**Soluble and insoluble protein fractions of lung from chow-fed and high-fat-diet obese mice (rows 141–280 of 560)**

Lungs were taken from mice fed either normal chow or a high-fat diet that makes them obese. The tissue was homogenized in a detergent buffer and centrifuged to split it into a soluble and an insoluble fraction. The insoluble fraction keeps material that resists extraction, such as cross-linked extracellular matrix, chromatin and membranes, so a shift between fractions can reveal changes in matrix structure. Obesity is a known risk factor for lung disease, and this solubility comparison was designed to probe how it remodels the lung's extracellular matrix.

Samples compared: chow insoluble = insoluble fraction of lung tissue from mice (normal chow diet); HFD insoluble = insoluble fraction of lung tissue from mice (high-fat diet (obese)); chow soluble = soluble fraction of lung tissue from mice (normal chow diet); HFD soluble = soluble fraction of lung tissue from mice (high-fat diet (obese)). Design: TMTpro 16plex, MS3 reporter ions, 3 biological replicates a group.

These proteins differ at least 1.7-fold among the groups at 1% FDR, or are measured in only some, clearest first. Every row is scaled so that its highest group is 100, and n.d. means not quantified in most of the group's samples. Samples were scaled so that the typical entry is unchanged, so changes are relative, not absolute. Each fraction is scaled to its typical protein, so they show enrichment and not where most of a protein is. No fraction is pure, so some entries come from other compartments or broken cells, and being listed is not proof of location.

- Ndufs3 [chow insoluble = 71, HFD insoluble = 100, chow soluble = 30, HFD soluble = 31]
- Col6a3 [chow insoluble = 100, HFD insoluble = 85, chow soluble = 35, HFD soluble = 30]
- Gbe1 [chow insoluble = 29, HFD insoluble = 30, chow soluble = 77, HFD soluble = 100]
- Acot2 [chow insoluble = 36, HFD insoluble = 50, chow soluble = 62, HFD soluble = 100]
- Cope [chow insoluble = 100, HFD insoluble = 99, chow soluble = 32, HFD soluble = 25]
- S100a10 [chow insoluble = 100, HFD insoluble = 88, chow soluble = 43, HFD soluble = 40]
- Ndufb3 [chow insoluble = 67, HFD insoluble = 100, chow soluble = 30, HFD soluble = 31]
- Ampd3 [chow insoluble = 40, HFD insoluble = 37, chow soluble = 89, HFD soluble = 100]
- Fbln5 [chow insoluble = 89, HFD insoluble = 100, chow soluble = 33, HFD soluble = 32]
- Anxa5 [chow insoluble = 78, HFD insoluble = 100, chow soluble = 37, HFD soluble = 34]
- Flot1 [chow insoluble = 81, HFD insoluble = 100, chow soluble = 29, HFD soluble = 34]
- Dag1 [chow insoluble = 90, HFD insoluble = 100, chow soluble = 34, HFD soluble = 34]
- Hdhd2 [chow insoluble = 38, HFD insoluble = 38, chow soluble = 73, HFD soluble = 100]
- Eloc [chow insoluble = 41, HFD insoluble = 42, chow soluble = 90, HFD soluble = 100]
- Actn4 [chow insoluble = 100, HFD insoluble = 82, chow soluble = 39, HFD soluble = 39]
- Arf1/Arf3 [chow insoluble = 100, HFD insoluble = 91, chow soluble = 39, HFD soluble = 43]
- Apoa2 [chow insoluble = 35, HFD insoluble = 100, chow soluble = 21, HFD soluble = 32]
- Hsd11b1 [chow insoluble = 100, HFD insoluble = 61, chow soluble = 60, HFD soluble = 39]
- Pnn [chow insoluble = 100, HFD insoluble = 99, chow soluble = 38, HFD soluble = 37]
- Cyb5r1 [chow insoluble = 47, HFD insoluble = 41, chow soluble = 97, HFD soluble = 100]
- Mogs [chow insoluble = 43, HFD insoluble = 38, chow soluble = 75, HFD soluble = 100]
- Ddx1 [chow insoluble = 41, HFD insoluble = 41, chow soluble = 91, HFD soluble = 100]
- Pdcd10 [chow insoluble = 42, HFD insoluble = 42, chow soluble = 97, HFD soluble = 100]
- Smim15 [chow insoluble = 33, HFD insoluble = 40, chow soluble = 83, HFD soluble = 100]
- Hmgcl [chow insoluble = 43, HFD insoluble = 38, chow soluble = 83, HFD soluble = 100]
- Samm50 [chow insoluble = 70, HFD insoluble = 100, chow soluble = 27, HFD soluble = 35]
- Eif3e [chow insoluble = 100, HFD insoluble = 93, chow soluble = 52, HFD soluble = 37]
- Sftpb [chow insoluble = 74, HFD insoluble = 100, chow soluble = 31, HFD soluble = 29]
- Fn1 [chow insoluble = 83, HFD insoluble = 100, chow soluble = 34, HFD soluble = 40]
- Fnbp1l [chow insoluble = 97, HFD insoluble = 100, chow soluble = 41, HFD soluble = 38]
- Tmem100 [chow insoluble = 100, HFD insoluble = 92, chow soluble = 38, HFD soluble = 39]
- Ndufa6 [chow insoluble = 71, HFD insoluble = 100, chow soluble = 31, HFD soluble = 31]
- Gusb [chow insoluble = 44, HFD insoluble = 37, chow soluble = 80, HFD soluble = 100]
- Arf6 [chow insoluble = 100, HFD insoluble = 89, chow soluble = 52, HFD soluble = 39]
- Hist1h2ap/Hist1h2ao/Hist1h2an/… [chow insoluble = 98, HFD insoluble = 100, chow soluble = 39, HFD soluble = 34]
- Pawr [chow insoluble = 97, HFD insoluble = 100, chow soluble = 56, HFD soluble = 37]
- Dctn3 [chow insoluble = 43, HFD insoluble = 42, chow soluble = 87, HFD soluble = 100]
- Inhca [chow insoluble = 32, HFD insoluble = 38, chow soluble = 92, HFD soluble = 100]
- Chmp1a [chow insoluble = 89, HFD insoluble = 100, chow soluble = 41, HFD soluble = 32]
- Nit2 [chow insoluble = 42, HFD insoluble = 42, chow soluble = 88, HFD soluble = 100]
- Sel1l [chow insoluble = 37, HFD insoluble = 37, chow soluble = 90, HFD soluble = 100]
- Ugt1a6/Ugt1a9/Ugt2b17/… [chow insoluble = 38, HFD insoluble = 34, chow soluble = 90, HFD soluble = 100]
- Col1a2 [chow insoluble = 73, HFD insoluble = 100, chow soluble = 18, HFD soluble = 16]
- Ndufb10 [chow insoluble = 72, HFD insoluble = 100, chow soluble = 35, HFD soluble = 33]
- Myl12b [chow insoluble = 100, HFD insoluble = 93, chow soluble = 40, HFD soluble = 45]
- Rab14 [chow insoluble = 100, HFD insoluble = 91, chow soluble = 49, HFD soluble = 40]
- Sh3bgrl3 [chow insoluble = 100, HFD insoluble = 93, chow soluble = 47, HFD soluble = 34]
- Bst2 [chow insoluble = 100, HFD insoluble = 88, chow soluble = 34, HFD soluble = 37]
- Psmb10 [chow insoluble = 35, HFD insoluble = 36, chow soluble = 87, HFD soluble = 100]
- Mmrn2 [chow insoluble = 100, HFD insoluble = 85, chow soluble = 41, HFD soluble = 37]
- Sephs1 [chow insoluble = 34, HFD insoluble = 35, chow soluble = 98, HFD soluble = 100]
- Ndufv1 [chow insoluble = 27, HFD insoluble = 41, chow soluble = 86, HFD soluble = 100]
- Gsn [chow insoluble = 100, HFD insoluble = 91, chow soluble = 44, HFD soluble = 43]
- Reep6 [chow insoluble = 44, HFD insoluble = 42, chow soluble = 94, HFD soluble = 100]
- Ptms [chow insoluble = 100, HFD insoluble = 98, chow soluble = 49, HFD soluble = 40]
- Myo6 [chow insoluble = 100, HFD insoluble = 95, chow soluble = 46, HFD soluble = 45]
- Rpl36a [chow insoluble = 100, HFD insoluble = 99, chow soluble = 51, HFD soluble = 41]
- Ttll12 [chow insoluble = 41, HFD insoluble = 48, chow soluble = 84, HFD soluble = 100]
- Col15a1 [chow insoluble = 88, HFD insoluble = 100, chow soluble = 34, HFD soluble = 38]
- Tpm4 [chow insoluble = 100, HFD insoluble = 92, chow soluble = 48, HFD soluble = 39]
- Acox1 [chow insoluble = 37, HFD insoluble = 41, chow soluble = 74, HFD soluble = 100]
- Sub1 [chow insoluble = 33, HFD insoluble = 33, chow soluble = 68, HFD soluble = 100]
- Rgcc [chow insoluble = 43, HFD insoluble = 41, chow soluble = 90, HFD soluble = 100]
- Lrrc57 [chow insoluble = 44, HFD insoluble = 40, chow soluble = 87, HFD soluble = 100]
- Ndufs5 [chow insoluble = 68, HFD insoluble = 100, chow soluble = 31, HFD soluble = 35]
- Rplp2 [chow insoluble = 100, HFD insoluble = 90, chow soluble = 52, HFD soluble = 42]
- Gprc5a [chow insoluble = 79, HFD insoluble = 100, chow soluble = 29, HFD soluble = 34]
- Atl2 [chow insoluble = 96, HFD insoluble = 100, chow soluble = 61, HFD soluble = 39]
- Cd36 [chow insoluble = 98, HFD insoluble = 100, chow soluble = 44, HFD soluble = 40]
- Sparcl1 [chow insoluble = 87, HFD insoluble = 100, chow soluble = 45, HFD soluble = 41]
- Ckmt2 [chow insoluble = 36, HFD insoluble = 62, chow soluble = 52, HFD soluble = 100]
- Zmpste24 [chow insoluble = 98, HFD insoluble = 100, chow soluble = 48, HFD soluble = 38]
- Gss [chow insoluble = 46, HFD insoluble = 43, chow soluble = 82, HFD soluble = 100]
- Lamb3 [chow insoluble = 88, HFD insoluble = 100, chow soluble = 34, HFD soluble = 35]
- Nt5c3a [chow insoluble = 38, HFD insoluble = 41, chow soluble = 92, HFD soluble = 100]
- Marcks [chow insoluble = 100, HFD insoluble = 93, chow soluble = 56, HFD soluble = 46]
- Prkab1 [chow insoluble = 38, HFD insoluble = 38, chow soluble = 93, HFD soluble = 100]
- Cst3 [chow insoluble = 43, HFD insoluble = 42, chow soluble = 90, HFD soluble = 100]
- Ppm1f [chow insoluble = 42, HFD insoluble = 46, chow soluble = 85, HFD soluble = 100]
- Prpsap2 [chow insoluble = 41, HFD insoluble = 41, chow soluble = 87, HFD soluble = 100]
- Ap1m1 [chow insoluble = 45, HFD insoluble = 45, chow soluble = 91, HFD soluble = 100]
- S100a11 [chow insoluble = 100, HFD insoluble = 99, chow soluble = 52, HFD soluble = 37]
- Pdha1 [chow insoluble = 41, HFD insoluble = 44, chow soluble = 92, HFD soluble = 100]
- Hexb [chow insoluble = 50, HFD insoluble = 43, chow soluble = 95, HFD soluble = 100]
- Cd44 [chow insoluble = 100, HFD insoluble = 95, chow soluble = 45, HFD soluble = 37]
- Ndufs2 [chow insoluble = 77, HFD insoluble = 100, chow soluble = 33, HFD soluble = 41]
- Fnta [chow insoluble = 43, HFD insoluble = 41, chow soluble = 83, HFD soluble = 100]
- Camp [chow insoluble = 64, HFD insoluble = 26, chow soluble = 100, HFD soluble = 66]
- Uqcrfs1 [chow insoluble = 81, HFD insoluble = 100, chow soluble = 35, HFD soluble = 30]
- S100a1 [chow insoluble = 96, HFD insoluble = 100, chow soluble = 44, HFD soluble = 47]
- Pltp [chow insoluble = 69, HFD insoluble = 100, chow soluble = 39, HFD soluble = 55]
- H1-0 [chow insoluble = 100, HFD insoluble = 87, chow soluble = 45, HFD soluble = 38]
- Tmem43 [chow insoluble = 100, HFD insoluble = 97, chow soluble = 44, HFD soluble = 41]
- Appl1 [chow insoluble = 44, HFD insoluble = 53, chow soluble = 99, HFD soluble = 100]
- Arhgdia [chow insoluble = 95, HFD insoluble = 100, chow soluble = 47, HFD soluble = 45]
- Lama5 [chow insoluble = 85, HFD insoluble = 100, chow soluble = 39, HFD soluble = 41]
- Psme2 [chow insoluble = 42, HFD insoluble = 45, chow soluble = 84, HFD soluble = 100]
- Myh14 [chow insoluble = 100, HFD insoluble = 85, chow soluble = 42, HFD soluble = 44]
- Tmod2 [chow insoluble = 100, HFD insoluble = 88, chow soluble = 41, HFD soluble = 45]
- Uqcrb [chow insoluble = 71, HFD insoluble = 100, chow soluble = 51, HFD soluble = 41]
- Psmd9 [chow insoluble = 44, HFD insoluble = 45, chow soluble = 90, HFD soluble = 100]
- Apoa4 [chow insoluble = 38, HFD insoluble = 100, chow soluble = 38, HFD soluble = 89]
- Cenpv [chow insoluble = 45, HFD insoluble = 43, chow soluble = 76, HFD soluble = 100]
- Mcm6 [chow insoluble = 25, HFD insoluble = 36, chow soluble = 100, HFD soluble = 85]
- Naga [chow insoluble = 100, HFD insoluble = 94, chow soluble = 48, HFD soluble = 45]
- Serpina3k [chow insoluble = 84, HFD insoluble = 37, chow soluble = 100, HFD soluble = 40]
- Mup18/Mup1/Mup6/… [chow insoluble = 100, HFD insoluble = 38, chow soluble = 72, HFD soluble = 27]
- Igkc [chow insoluble = 100, HFD insoluble = 76, chow soluble = 45, HFD soluble = 29]
- Cd9 [chow insoluble = 100, HFD insoluble = 81, chow soluble = 52, HFD soluble = 41]
- Fdps [chow insoluble = 52, HFD insoluble = 41, chow soluble = 100, HFD soluble = 77]
- C8b [chow insoluble = 100, HFD insoluble = 67, chow soluble = 67, HFD soluble = 42]
- Gstt2 [chow insoluble = 41, HFD insoluble = 45, chow soluble = 87, HFD soluble = 100]
- Rps6 [chow insoluble = 97, HFD insoluble = 100, chow soluble = 42, HFD soluble = 37]
- Coro7 [chow insoluble = 46, HFD insoluble = 43, chow soluble = 89, HFD soluble = 100]
- Fkbp4 [chow insoluble = 53, HFD insoluble = 49, chow soluble = 96, HFD soluble = 100]
- Ahnak [chow insoluble = 98, HFD insoluble = 100, chow soluble = 51, HFD soluble = 48]
- Chi3l1 [chow insoluble = 52, HFD insoluble = 50, chow soluble = 95, HFD soluble = 100]
- Gnb1 [chow insoluble = 45, HFD insoluble = 45, chow soluble = 84, HFD soluble = 100]
- Kif3b/Kif3a [chow insoluble = 49, HFD insoluble = 46, chow soluble = 100, HFD soluble = 97]
- Tmt1a [chow insoluble = 97, HFD insoluble = 100, chow soluble = 50, HFD soluble = 40]
- Podxl [chow insoluble = 100, HFD insoluble = 97, chow soluble = 47, HFD soluble = 58]
- Des [chow insoluble = 73, HFD insoluble = 100, chow soluble = 40, HFD soluble = 43]
- Itga2b [chow insoluble = 100, HFD insoluble = 77, chow soluble = 59, HFD soluble = 37]
- Myzap [chow insoluble = 100, HFD insoluble = 99, chow soluble = 40, HFD soluble = 44]
- Apoe [chow insoluble = 43, HFD insoluble = 100, chow soluble = 50, HFD soluble = 96]
- Psmb4 [chow insoluble = 53, HFD insoluble = 50, chow soluble = 96, HFD soluble = 100]
- Stt3a [chow insoluble = 88, HFD insoluble = 100, chow soluble = 49, HFD soluble = 42]
- Capn1 [chow insoluble = 44, HFD insoluble = 41, chow soluble = 100, HFD soluble = 99]
- Lrrk2 [chow insoluble = 99, HFD insoluble = 100, chow soluble = 49, HFD soluble = 40]
- Atp5pd [chow insoluble = 69, HFD insoluble = 100, chow soluble = 47, HFD soluble = 43]
- Cpt1a [chow insoluble = 73, HFD insoluble = 100, chow soluble = 48, HFD soluble = 63]
- Cemip2 [chow insoluble = 38, HFD insoluble = 43, chow soluble = 85, HFD soluble = 100]
- Cops4 [chow insoluble = 50, HFD insoluble = 57, chow soluble = 89, HFD soluble = 100]
- Slc39a7 [chow insoluble = 100, HFD insoluble = 61, chow soluble = 47, HFD soluble = 38]
- Pc [chow insoluble = 54, HFD insoluble = 49, chow soluble = 100, HFD soluble = 95]
- Stoml2 [chow insoluble = 79, HFD insoluble = 100, chow soluble = 42, HFD soluble = 42]
- Ganab [chow insoluble = 55, HFD insoluble = 52, chow soluble = 100, HFD soluble = 100]
- Upf1 [chow insoluble = 46, HFD insoluble = 48, chow soluble = 83, HFD soluble = 100]
- Ptbp1 [chow insoluble = 56, HFD insoluble = 53, chow soluble = 95, HFD soluble = 100]
- Asph [chow insoluble = 47, HFD insoluble = 46, chow soluble = 88, HFD soluble = 100]